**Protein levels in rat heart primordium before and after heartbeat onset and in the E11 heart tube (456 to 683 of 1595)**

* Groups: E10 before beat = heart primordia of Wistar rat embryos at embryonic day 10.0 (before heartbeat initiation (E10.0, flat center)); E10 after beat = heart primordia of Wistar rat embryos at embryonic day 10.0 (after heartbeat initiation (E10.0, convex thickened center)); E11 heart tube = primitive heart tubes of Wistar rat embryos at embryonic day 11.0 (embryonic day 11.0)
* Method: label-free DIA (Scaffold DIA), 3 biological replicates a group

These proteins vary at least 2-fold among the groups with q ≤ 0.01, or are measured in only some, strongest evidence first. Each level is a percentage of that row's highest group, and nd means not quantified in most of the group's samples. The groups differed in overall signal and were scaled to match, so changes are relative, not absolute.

* Dennd6a (DENN domain-containing 6A) — E10 before beat = 67, E10 after beat = 100, E11 heart tube = 18
* Eps8 (Epidermal growth factor receptor kinase substrate 8) — E10 before beat = 91, E10 after beat = 100, E11 heart tube = 26
* Septin10 (Septin-10) — E10 before beat = 20, E10 after beat = 26, E11 heart tube = 100
* Robo1 (Roundabout homolog 1) — E10 before beat = 98, E10 after beat = 100, E11 heart tube = 11
* Ablim1 (HP domain-containing protein) — E10 before beat = 26, E10 after beat = 24, E11 heart tube = 100
* Taok3 (Serine/threonine-protein kinase TAO3) — E10 before beat = 9, E10 after beat = 13, E11 heart tube = 100
* Bche (Carboxylic ester hydrolase) — E10 before beat = 26, E10 after beat = 28, E11 heart tube = 100
* Shank3 (SH3 and multiple ankyrin repeat domains protein 3) — E10 before beat = 22, E10 after beat = 12, E11 heart tube = 100
* Septin8 (Septin-8) — E10 before beat = 32, E10 after beat = 26, E11 heart tube = 100
* Ptgis (Prostacyclin synthase) — E10 before beat = 25, E10 after beat = 28, E11 heart tube = 100
* Sparc (SPARC) — E10 before beat = 27, E10 after beat = 25, E11 heart tube = 100
* Ebf3 (EBF transcription factor 3) — E10 before beat = 81, E10 after beat = 100, E11 heart tube = 9
* Ccdc18 (Coiled-coil domain-containing 18) — E10 before beat = 100, E10 after beat = 16, E11 heart tube = nd
* Zfp217 (Zinc finger protein 217) — E10 before beat = 100, E10 after beat = 77, E11 heart tube = 15
* Eno3 (Beta-enolase) — E10 before beat = 17, E10 after beat = 21, E11 heart tube = 100
* Stat3 (Signal transducer and activator of transcription 3) — E10 before beat = 33, E10 after beat = 36, E11 heart tube = 100
* Eno2 (Gamma-enolase) — E10 before beat = 11, E10 after beat = 26, E11 heart tube = 100
* Qrsl1 (Glutamyl-tRNA(Gln) amidotransferase subunit A, mitochondrial) — E10 before beat = 19, E10 after beat = 22, E11 heart tube = 100
* Apoo (MICOS complex subunit) — E10 before beat = 28, E10 after beat = 28, E11 heart tube = 100
* Ephb3 (Receptor protein-tyrosine kinase) — E10 before beat = 23, E10 after beat = 21, E11 heart tube = 100
* Vcl (Vinculin) — E10 before beat = 36, E10 after beat = 35, E11 heart tube = 100
* Pbxip1 (Pre-B-cell leukemia transcription factor-interacting protein 1) — E10 before beat = 24, E10 after beat = 19, E11 heart tube = 100
* Prkag2 (Protein kinase AMP-activated non-catalytic subunit gamma 2) — E10 before beat = 22, E10 after beat = 25, E11 heart tube = 100
* Wfs1 (Wolfram syndrome 1 homolog (Human)) — E10 before beat = 21, E10 after beat = 23, E11 heart tube = 100
* Inf2 (Inverted formin, FH2 and WH2 domain containing) — E10 before beat = 39, E10 after beat = 20, E11 heart tube = 100
* Mief2 (Mitochondrial elongation factor 2) — E10 before beat = 22, E10 after beat = 20, E11 heart tube = 100
* Pcdh1 (Protocadherin 1) — E10 before beat = 100, E10 after beat = 85, E11 heart tube = 21
* Notch3 (Neurogenic locus notch homolog protein 3) — E10 before beat = 100, E10 after beat = 51, E11 heart tube = 9
* Zmym1 (Zinc finger MYM-type containing 1) — E10 before beat = 96, E10 after beat = 100, E11 heart tube = 23
* Txlng (Taxilin gamma) — E10 before beat = 100, E10 after beat = 84, E11 heart tube = 32
* Wdr13 (WD repeat domain 13) — E10 before beat = 28, E10 after beat = 29, E11 heart tube = 100
* Ubash3b (Ubiquitin-associated and SH3 domain-containing, B) — E10 before beat = 23, E10 after beat = 25, E11 heart tube = 100
* Sh3kbp1 (SH3 domain-containing kinase-binding protein 1) — E10 before beat = 33, E10 after beat = 32, E11 heart tube = 100
* Ece1 (Endothelin-converting enzyme 1) — E10 before beat = 30, E10 after beat = 29, E11 heart tube = 100
* Cluh (Clustered mitochondria protein homolog) — E10 before beat = 32, E10 after beat = 32, E11 heart tube = 100
* Sh3gl2 (Endophilin-A1) — E10 before beat = 100, E10 after beat = 70, E11 heart tube = 13
* Tinagl1 (Tubulointerstitial nephritis antigen-like) — E10 before beat = 16, E10 after beat = 12, E11 heart tube = 100
* Hk1 (Hexokinase-1) — E10 before beat = 25, E10 after beat = 26, E11 heart tube = 100
* Zfp518b (Zinc finger protein 518B) — E10 before beat = 100, E10 after beat = 86, E11 heart tube = 10
* Stim1 (Stromal interaction molecule 1) — E10 before beat = 22, E10 after beat = 21, E11 heart tube = 100
* Postn (Periostin) — E10 before beat = 14, E10 after beat = 11, E11 heart tube = 100
* Pag1 (Phosphoprotein associated with glycosphingolipid-enriched microdomains 1) — E10 before beat = nd, E10 after beat = 7, E11 heart tube = 100
* Calcrl (Calcitonin gene-related peptide type 1 receptor) — E10 before beat = 11, E10 after beat = 15, E11 heart tube = 100
* Tst (Thiosulfate sulfurtransferase) — E10 before beat = 100, E10 after beat = 72, E11 heart tube = 23
* Miga2 (Mitoguardin 2) — E10 before beat = 21, E10 after beat = 16, E11 heart tube = 100
* Dusp3 (Dual specificity protein phosphatase) — E10 before beat = 18, E10 after beat = 17, E11 heart tube = 100
* Wbp2 (WW domain-binding protein 2) — E10 before beat = 34, E10 after beat = 32, E11 heart tube = 100
* Pdha1 (Pyruvate dehydrogenase E1 component subunit alpha, somatic form, mitochondrial) — E10 before beat = 35, E10 after beat = 31, E11 heart tube = 100
* Sri (LOC683667 protein) — E10 before beat = 29, E10 after beat = 28, E11 heart tube = 100
* Cpq (Carboxypeptidase Q) — E10 before beat = 96, E10 after beat = 100, E11 heart tube = 18
* Cd34 (CD34 antigen (Predicted)) — E10 before beat = 20, E10 after beat = 24, E11 heart tube = 100
* Crmp1 (Dihydropyrimidinase-related protein 1) — E10 before beat = 97, E10 after beat = 100, E11 heart tube = 33
* Sh2b1 (SH2B adapter protein 1) — E10 before beat = 43, E10 after beat = 30, E11 heart tube = 100
* Plcd1 (1-phosphatidylinositol 4,5-bisphosphate phosphodiesterase delta-1) — E10 before beat = 27, E10 after beat = 28, E11 heart tube = 100
* Spats2l (SPATS2-like protein) — E10 before beat = 19, E10 after beat = 22, E11 heart tube = 100
* Atrip (ATR-interacting protein) — E10 before beat = 100, E10 after beat = 92, E11 heart tube = 8
* Tagln (Transgelin) — E10 before beat = 29, E10 after beat = 26, E11 heart tube = 100
* Stard5 (Similar to StAR-related protein 1-4E (Predicted), isoform CRA_a) — E10 before beat = 18, E10 after beat = 15, E11 heart tube = 100
* Amph (Amphiphysin) — E10 before beat = 100, E10 after beat = 95, E11 heart tube = 26
* Cpox (Oxygen-dependent coproporphyrinogen-III oxidase, mitochondrial) — E10 before beat = 31, E10 after beat = 32, E11 heart tube = 100
* Zranb3 (Zinc finger RANBP2-type-containing 3) — E10 before beat = 87, E10 after beat = 100, E11 heart tube = 24
* Ppp1r12a (Protein phosphatase 1 regulatory subunit 12A) — E10 before beat = 35, E10 after beat = 36, E11 heart tube = 100
* Dstn (Destrin) — E10 before beat = 34, E10 after beat = 32, E11 heart tube = 100
* Irf2bpl (Probable E3 ubiquitin-protein ligase IRF2BPL) — E10 before beat = 22, E10 after beat = 29, E11 heart tube = 100
* Pccb (Propionyl-CoA carboxylase beta chain, mitochondrial) — E10 before beat = 34, E10 after beat = 32, E11 heart tube = 100
* Cox20 (Cytochrome c oxidase assembly protein COX20, mitochondrial) — E10 before beat = 13, E10 after beat = 33, E11 heart tube = 100
* Wdr12 (Ribosome biogenesis protein WDR12) — E10 before beat = 100, E10 after beat = 98, E11 heart tube = 34
* Inpp5b (Phosphoinositide 5-phosphatase) — E10 before beat = 100, E10 after beat = 86, E11 heart tube = 32
* Nt5dc1 (5'-nucleotidase domain containing 1 (Predicted), isoform CRA_a) — E10 before beat = 96, E10 after beat = 100, E11 heart tube = 25
* Fyco1 (FYVE and coiled-coil domain autophagy adaptor 1) — E10 before beat = 19, E10 after beat = 9, E11 heart tube = 100
* Fancd2 (Fanconi anemia group D2 protein homolog) — E10 before beat = 87, E10 after beat = 100, E11 heart tube = 27
* Gab2 (GRB2-associated-binding protein 2) — E10 before beat = 19, E10 after beat = 25, E11 heart tube = 100
* Cenpv (Centromere protein V) — E10 before beat = 100, E10 after beat = 93, E11 heart tube = 16
* Timm9 (Mitochondrial import inner membrane translocase subunit Tim9) — E10 before beat = 16, E10 after beat = 20, E11 heart tube = 100
* Bbs1 (Bardet-Biedl syndrome 1) — E10 before beat = 100, E10 after beat = 98, E11 heart tube = 7
* Myo5a (Unconventional myosin-Va) — E10 before beat = 99, E10 after beat = 100, E11 heart tube = 24
* Mcu (Calcium uniporter protein) — E10 before beat = 30, E10 after beat = 27, E11 heart tube = 100
* Iqce (IQ motif-containing E) — E10 before beat = 93, E10 after beat = 100, E11 heart tube = 11
* Tgif2 (RCG37402, isoform CRA_a) — E10 before beat = 100, E10 after beat = 98, E11 heart tube = 26
* Efnb3 (Ephrin B3) — E10 before beat = 18, E10 after beat = 26, E11 heart tube = 100
* Phc1 (Polyhomeotic homolog 1) — E10 before beat = 84, E10 after beat = 100, E11 heart tube = 22
* Tmem9b (TMEM9 domain family, member B) — E10 before beat = 12, E10 after beat = 28, E11 heart tube = 100
* Pdlim1 (PDZ and LIM domain protein 1) — E10 before beat = 35, E10 after beat = 29, E11 heart tube = 100
* Zfp185 (Zinc finger protein 185) — E10 before beat = 100, E10 after beat = 85, E11 heart tube = 18
* Cep72 (Centrosomal protein 72) — E10 before beat = 64, E10 after beat = 100, E11 heart tube = 19
* Itih2 (Inter-alpha-trypsin inhibitor heavy chain 2) — E10 before beat = 29, E10 after beat = 32, E11 heart tube = 100
* M0RA79 (Ig-like domain-containing protein) — E10 before beat = 100, E10 after beat = 57, E11 heart tube = 9
* Wdr35 (WD repeat-containing protein 35) — E10 before beat = 95, E10 after beat = 100, E11 heart tube = 23
* Cd2ap (CD2-associated protein) — E10 before beat = 100, E10 after beat = 95, E11 heart tube = 29
* Gprc5c (G-protein coupled receptor family C group 5 member C) — E10 before beat = 100, E10 after beat = 96, E11 heart tube = 18
* Uros (Hydroxymethylbilane hydrolyase [cyclizing]) — E10 before beat = 33, E10 after beat = 31, E11 heart tube = 100
* Tapt1 (Transmembrane anterior posterior transformation 1) — E10 before beat = 21, E10 after beat = 27, E11 heart tube = 100
* Myo10 (Unconventional myosin-X) — E10 before beat = 100, E10 after beat = 93, E11 heart tube = 9
* Glul (Glutamine synthetase) — E10 before beat = 100, E10 after beat = 81, E11 heart tube = 17
* Oxct1 (Succinyl-CoA:3-ketoacid coenzyme A transferase 1, mitochondrial) — E10 before beat = 32, E10 after beat = 29, E11 heart tube = 100
* Clmn (Calmin) — E10 before beat = 88, E10 after beat = 100, E11 heart tube = 15
* Nsd3 (Nuclear receptor-binding SET domain protein 3) — E10 before beat = 25, E10 after beat = 26, E11 heart tube = 100
* Cntrl (Centriolin) — E10 before beat = 68, E10 after beat = 100, E11 heart tube = 10
* Cnn2 (Calponin) — E10 before beat = 35, E10 after beat = 35, E11 heart tube = 100
* Acadvl (Very long-chain specific acyl-CoA dehydrogenase, mitochondrial) — E10 before beat = 30, E10 after beat = 32, E11 heart tube = 100
* Helb (DNA helicase B) — E10 before beat = 27, E10 after beat = 23, E11 heart tube = 100
* Sowahc — E10 before beat = 100, E10 after beat = 87, E11 heart tube = 15
* Resf1 (Retroelement silencing factor 1) — E10 before beat = 83, E10 after beat = 100, E11 heart tube = 17
* Ogn (Mimecan) — E10 before beat = 100, E10 after beat = 16, E11 heart tube = 8
* Col5a1 (Collagen alpha-1(V) chain) — E10 before beat = 29, E10 after beat = 35, E11 heart tube = 100
* Smarcd1 (SWI/SNF related, matrix associated, actin dependent regulator of chromatin, subfamily d, member 1 (Predicted)) — E10 before beat = 100, E10 after beat = 99, E11 heart tube = 30
* Pdhb (Pyruvate dehydrogenase E1 component subunit beta, mitochondrial) — E10 before beat = 37, E10 after beat = 35, E11 heart tube = 100
* Fkbp1a (Peptidyl-prolyl cis-trans isomerase FKBP1A) — E10 before beat = 36, E10 after beat = 37, E11 heart tube = 100
* Itgb3 (Integrin beta-3) — E10 before beat = 26, E10 after beat = 24, E11 heart tube = 100
* Bora (Protein aurora borealis) — E10 before beat = 100, E10 after beat = 97, E11 heart tube = 21
* Cbx2 (Chromobox 2) — E10 before beat = 85, E10 after beat = 100, E11 heart tube = 19
* Ppic (Peptidyl-prolyl cis-trans isomerase) — E10 before beat = 31, E10 after beat = 31, E11 heart tube = 100
* Apob (Apolipoprotein B-100) — E10 before beat = 33, E10 after beat = 33, E11 heart tube = 100
* Plvap (Plasmalemma vesicle-associated protein) — E10 before beat = 27, E10 after beat = 31, E11 heart tube = 100
* Spidr (RGD1566036 protein) — E10 before beat = 68, E10 after beat = 100, E11 heart tube = 17
* Aen (Apoptosis-enhancing nuclease) — E10 before beat = 100, E10 after beat = 93, E11 heart tube = 21
* Lpp (Lipoma-preferred partner homolog) — E10 before beat = 33, E10 after beat = 35, E11 heart tube = 100
* Atm (Serine-protein kinase ATM) — E10 before beat = 91, E10 after beat = 100, E11 heart tube = 33
* Sptan1 (Spectrin alpha chain, non-erythrocytic 1) — E10 before beat = 37, E10 after beat = 39, E11 heart tube = 100
* Psme1-ps1 (Proteasome activator complex subunit 1) — E10 before beat = 34, E10 after beat = 37, E11 heart tube = 100
* Wdr47 (WD repeat domain 47) — E10 before beat = 27, E10 after beat = 23, E11 heart tube = 100
* Jag1 (Protein jagged-1) — E10 before beat = 29, E10 after beat = 25, E11 heart tube = 100
* Acot2 (Acyl-coenzyme A thioesterase 2, mitochondrial) — E10 before beat = 24, E10 after beat = 22, E11 heart tube = 100
* Zfp263 (Zinc finger protein 263) — E10 before beat = 96, E10 after beat = 100, E11 heart tube = 21
* Tp53 (Cellular tumor antigen p53) — E10 before beat = 100, E10 after beat = 81, E11 heart tube = 18
* St3gal5 (Lactosylceramide alpha-2,3-sialyltransferase) — E10 before beat = 24, E10 after beat = 12, E11 heart tube = 100
* A0A0G2K5D2 (Ig-like domain-containing protein) — E10 before beat = 100, E10 after beat = 99, E11 heart tube = 11
* Zfyve16 (Zinc finger FYVE-type-containing 16) — E10 before beat = 35, E10 after beat = 33, E11 heart tube = 100
* Anxa5 (Annexin A5) — E10 before beat = 36, E10 after beat = 39, E11 heart tube = 100
* Etfb (Electron transfer flavoprotein subunit beta) — E10 before beat = 35, E10 after beat = 33, E11 heart tube = 100
* Cdca7l (Cell division cycle-associated 7-like protein) — E10 before beat = 100, E10 after beat = 93, E11 heart tube = 23
* Peg3 (Paternally-expressed 3) — E10 before beat = 32, E10 after beat = 27, E11 heart tube = 100
* Zfp280c (Zinc finger protein 280C) — E10 before beat = 100, E10 after beat = 95, E11 heart tube = 30
* Ndufa4 (NDUFA4, mitochondrial complex-associated) — E10 before beat = 33, E10 after beat = 37, E11 heart tube = 100
* Cfp (Complement factor properdin) — E10 before beat = 100, E10 after beat = 53, E11 heart tube = 18
* Sacs (Sacsin molecular chaperone) — E10 before beat = 25, E10 after beat = 33, E11 heart tube = 100
* Osbpl6 (Oxysterol-binding protein) — E10 before beat = 26, E10 after beat = 31, E11 heart tube = 100
* Macrod1 (ADP-ribose glycohydrolase MACROD1) — E10 before beat = 14, E10 after beat = 22, E11 heart tube = 100
* Tubb2b (Tubulin beta-2B chain) — E10 before beat = 100, E10 after beat = 97, E11 heart tube = 27
* Ung (Uracil-DNA glycosylase) — E10 before beat = 100, E10 after beat = 96, E11 heart tube = 21
* Dip2c (Disco-interacting protein 2 homolog C) — E10 before beat = 21, E10 after beat = 10, E11 heart tube = 100
* Ogdh (2-oxoglutarate dehydrogenase complex component E1) — E10 before beat = 38, E10 after beat = 37, E11 heart tube = 100
* Dock9 (Dedicator of cytokinesis protein 9) — E10 before beat = 14, E10 after beat = 22, E11 heart tube = 100
* Eps15 (Epidermal growth factor receptor pathway substrate 15) — E10 before beat = 37, E10 after beat = 39, E11 heart tube = 100
* Eml2 (Echinoderm microtubule-associated protein-like 2) — E10 before beat = 39, E10 after beat = 36, E11 heart tube = 100
* Dact3 (Dishevelled-binding antagonist of beta-catenin 3) — E10 before beat = 25, E10 after beat = 37, E11 heart tube = 100
* Alcam (CD166 antigen) — E10 before beat = 28, E10 after beat = 30, E11 heart tube = 100
* Kdm3a (Lysine-specific demethylase 3A) — E10 before beat = 86, E10 after beat = 100, E11 heart tube = 28
* Fgd1 (FYVE, RhoGEF and PH domain-containing 1) — E10 before beat = 100, E10 after beat = 98, E11 heart tube = 19
* Myl6 (Myosin light polypeptide 6) — E10 before beat = 24, E10 after beat = 36, E11 heart tube = 100
* Adam9 (ADAM metallopeptidase domain 9) — E10 before beat = 20, E10 after beat = 14, E11 heart tube = 100
* Timeless (Protein timeless homolog) — E10 before beat = 92, E10 after beat = 100, E11 heart tube = 34
* Lztr1 (Leucine-zipper-like transcription regulator 1) — E10 before beat = 96, E10 after beat = 100, E11 heart tube = 8
* Acadm (Medium-chain specific acyl-CoA dehydrogenase, mitochondrial) — E10 before beat = 33, E10 after beat = 33, E11 heart tube = 100
* A0A0G2K290 (Ig-like domain-containing protein) — E10 before beat = 86, E10 after beat = 100, E11 heart tube = 17
* Mfap2 (Microfibril-associated protein 2) — E10 before beat = nd, E10 after beat = 11, E11 heart tube = 100
* Pcca (Propionyl-CoA carboxylase alpha chain, mitochondrial) — E10 before beat = 31, E10 after beat = 30, E11 heart tube = 100
* Rac3 (Rac family small GTPase 3) — E10 before beat = 60, E10 after beat = 100, E11 heart tube = 21
* Pdp2 ([Pyruvate dehydrogenase [acetyl-transferring]]-phosphatase 2, mitochondrial) — E10 before beat = 25, E10 after beat = 31, E11 heart tube = 100
* Nrp1 (Neuropilin-1) — E10 before beat = 38, E10 after beat = 27, E11 heart tube = 100
* Sox13 (SRY (Sex determining region Y)-box 13 (Predicted), isoform CRA_a) — E10 before beat = 100, E10 after beat = 94, E11 heart tube = 21
* Sh3pxd2b (SH3 and PX domains 2B) — E10 before beat = 38, E10 after beat = 45, E11 heart tube = 100
* Kank2 (KN motif and ankyrin repeat domain-containing protein 2) — E10 before beat = 34, E10 after beat = 33, E11 heart tube = 100
* Znf423 (Zinc finger protein 423) — E10 before beat = 89, E10 after beat = 100, E11 heart tube = 22
* Fundc2 (FUN14 domain-containing 2) — E10 before beat = 33, E10 after beat = 34, E11 heart tube = 100
* Ddx49 (RNA helicase) — E10 before beat = 100, E10 after beat = 100, E11 heart tube = 28
* Sulf2 (Extracellular sulfatase) — E10 before beat = 24, E10 after beat = 30, E11 heart tube = 100
* Prps2 (Ribose-phosphate pyrophosphokinase 2) — E10 before beat = 100, E10 after beat = 89, E11 heart tube = 32
* Akap8l (A-kinase-anchoring protein 8-like) — E10 before beat = 20, E10 after beat = 27, E11 heart tube = 100
* Cenpj (Centromere protein J) — E10 before beat = 100, E10 after beat = 100, E11 heart tube = 10
* Aqp5 (Aquaporin-5) — E10 before beat = 47, E10 after beat = 100, E11 heart tube = 16
* Camk1d (Calcium/calmodulin-dependent protein kinase ID) — E10 before beat = 18, E10 after beat = 12, E11 heart tube = 100
* Dhrs1 (Dehydrogenase/reductase (SDR family) member 1) — E10 before beat = 35, E10 after beat = 30, E11 heart tube = 100
* Lin28a (Lin-28 homolog A) — E10 before beat = 100, E10 after beat = 90, E11 heart tube = 31
* LOC102555635 (Zinc finger protein 39-like) — E10 before beat = 15, E10 after beat = 13, E11 heart tube = 100
* Klhl4 (Kelch-like family member 4) — E10 before beat = 28, E10 after beat = 13, E11 heart tube = 100
* Prkch (Protein kinase C eta type) — E10 before beat = 21, E10 after beat = 10, E11 heart tube = 100
* Hadhb (Trifunctional enzyme subunit beta, mitochondrial) — E10 before beat = 40, E10 after beat = 33, E11 heart tube = 100
* S100pbp (S100P-binding protein) — E10 before beat = 56, E10 after beat = 100, E11 heart tube = 22
* Nbr1 (Next to BRCA1 gene 1 protein) — E10 before beat = 46, E10 after beat = 32, E11 heart tube = 100
* Fbln1 (Fibulin-1) — E10 before beat = 39, E10 after beat = 29, E11 heart tube = 100
* Senp7 (Sentrin-specific protease 7) — E10 before beat = 26, E10 after beat = 25, E11 heart tube = 100
* Got1 (Aspartate aminotransferase, cytoplasmic) — E10 before beat = 42, E10 after beat = 41, E11 heart tube = 100
* Irs1 (Insulin receptor substrate 1) — E10 before beat = 29, E10 after beat = 25, E11 heart tube = 100
* Sh3bp5 (SH3 domain-binding protein 5) — E10 before beat = 18, E10 after beat = 25, E11 heart tube = 100
* Pdhx (Ac1164) — E10 before beat = 39, E10 after beat = 38, E11 heart tube = 100
* Hadh (Hydroxyacyl-coenzyme A dehydrogenase, mitochondrial) — E10 before beat = 30, E10 after beat = 35, E11 heart tube = 100
* Spon1 (Spondin-1) — E10 before beat = 33, E10 after beat = 34, E11 heart tube = 100
* Tom1l2 (Target of myb1-like 2 membrane-trafficking protein) — E10 before beat = 32, E10 after beat = 31, E11 heart tube = 100
* Col14a1 (Collagen type XIV alpha 1 chain) — E10 before beat = 77, E10 after beat = 19, E11 heart tube = 100
* Luc7l (LUC7-like) — E10 before beat = 75, E10 after beat = 100, E11 heart tube = 32
* Ppm1h (Protein phosphatase 1H) — E10 before beat = 100, E10 after beat = 70, E11 heart tube = 18
* Parp2 (Poly [ADP-ribose] polymerase) — E10 before beat = 100, E10 after beat = 84, E11 heart tube = 32
* Mdh2 (Malate dehydrogenase, mitochondrial) — E10 before beat = 42, E10 after beat = 36, E11 heart tube = 100
* Mfge8 (Lactadherin) — E10 before beat = 35, E10 after beat = 36, E11 heart tube = 100
* Slc12a4 (Solute carrier family 12 member 4) — E10 before beat = 30, E10 after beat = 27, E11 heart tube = 100
* Entpd1 (Ectonucleoside triphosphate diphosphohydrolase 1) — E10 before beat = 23, E10 after beat = 23, E11 heart tube = 100
* Tmx2 (Thioredoxin-related transmembrane protein 2) — E10 before beat = 26, E10 after beat = 27, E11 heart tube = 100
* Acad11 (Acyl-CoA dehydrogenase family member 11) — E10 before beat = 100, E10 after beat = 99, E11 heart tube = 35
* Hjurp (Holliday junction recognition protein) — E10 before beat = 90, E10 after beat = 100, E11 heart tube = 29
* Sptbn2 (Spectrin beta chain, non-erythrocytic 2) — E10 before beat = 93, E10 after beat = 100, E11 heart tube = 34
* Acat1 (Acetyl-CoA acetyltransferase, mitochondrial) — E10 before beat = 31, E10 after beat = 31, E11 heart tube = 100
* Osbp (Oxysterol-binding protein) — E10 before beat = 41, E10 after beat = 44, E11 heart tube = 100
* Crybg3 (Crystallin beta-gamma domain containing 3) — E10 before beat = 23, E10 after beat = 23, E11 heart tube = 100
* Mnd1 (Meiotic nuclear division protein 1 homolog) — E10 before beat = 100, E10 after beat = 97, E11 heart tube = 32
* Atp5pf (ATP synthase peripheral stalk subunit F6, mitochondrial) — E10 before beat = 19, E10 after beat = 32, E11 heart tube = 100
* Add1 (Alpha-adducin) — E10 before beat = 39, E10 after beat = 36, E11 heart tube = 100
* Mis18a (Protein Mis18-alpha) — E10 before beat = 100, E10 after beat = 100, E11 heart tube = 12
* Arhgef17 (Rho guanine nucleotide exchange factor 17) — E10 before beat = 35, E10 after beat = 34, E11 heart tube = 100
* Gfod1 (Glucose-fructose oxidoreductase domain-containing 1) — E10 before beat = 20, E10 after beat = nd, E11 heart tube = 100
* Hapln3 (Hyaluronan and proteoglycan link protein 3) — E10 before beat = 31, E10 after beat = 40, E11 heart tube = 100
* H1-6 (Histone H1t) — E10 before beat = 100, E10 after beat = 76, E11 heart tube = 34
* Gm2a (GM2 ganglioside activator) — E10 before beat = 100, E10 after beat = 65, E11 heart tube = 23
* Angpt1 (Angiopoietin-1) — E10 before beat = nd, E10 after beat = 13, E11 heart tube = 100
* Idh3a (Isocitrate dehydrogenase [NAD] subunit alpha, mitochondrial) — E10 before beat = 35, E10 after beat = 35, E11 heart tube = 100
* Stx12 (Syntaxin-12) — E10 before beat = 32, E10 after beat = 32, E11 heart tube = 100
* Bdh2 (Dehydrogenase/reductase SDR family member 6) — E10 before beat = 100, E10 after beat = 96, E11 heart tube = 14
* Hist3h2ba (Histone H2B) — E10 before beat = 99, E10 after beat = 100, E11 heart tube = 34
* Rif1 (Replication timing regulatory factor 1) — E10 before beat = 100, E10 after beat = 91, E11 heart tube = 36
* Atxn3 (Ataxin-3) — E10 before beat = 100, E10 after beat = 89, E11 heart tube = 28
* Hectd4 (HECT domain E3 ubiquitin protein ligase 4) — E10 before beat = 27, E10 after beat = 36, E11 heart tube = 100
* Piezo1 (Piezo-type mechanosensitive ion channel component 1) — E10 before beat = 22, E10 after beat = 20, E11 heart tube = 100
* Anpep (Aminopeptidase N) — E10 before beat = 99, E10 after beat = 100, E11 heart tube = 24
* Hadha (Trifunctional enzyme subunit alpha, mitochondrial) — E10 before beat = 44, E10 after beat = 37, E11 heart tube = 100
* Bicra (BRD4-interacting chromatin-remodeling complex-associated protein) — E10 before beat = 78, E10 after beat = 100, E11 heart tube = 25
* Col1a1 (Collagen alpha-1(I) chain) — E10 before beat = 100, E10 after beat = 13, E11 heart tube = 59
* Kdm4a ([Histone H3]-trimethyl-L-lysine(9) demethylase) — E10 before beat = 94, E10 after beat = 100, E11 heart tube = 29
* Fmnl2 (Formin-like 2) — E10 before beat = 100, E10 after beat = 94, E11 heart tube = 22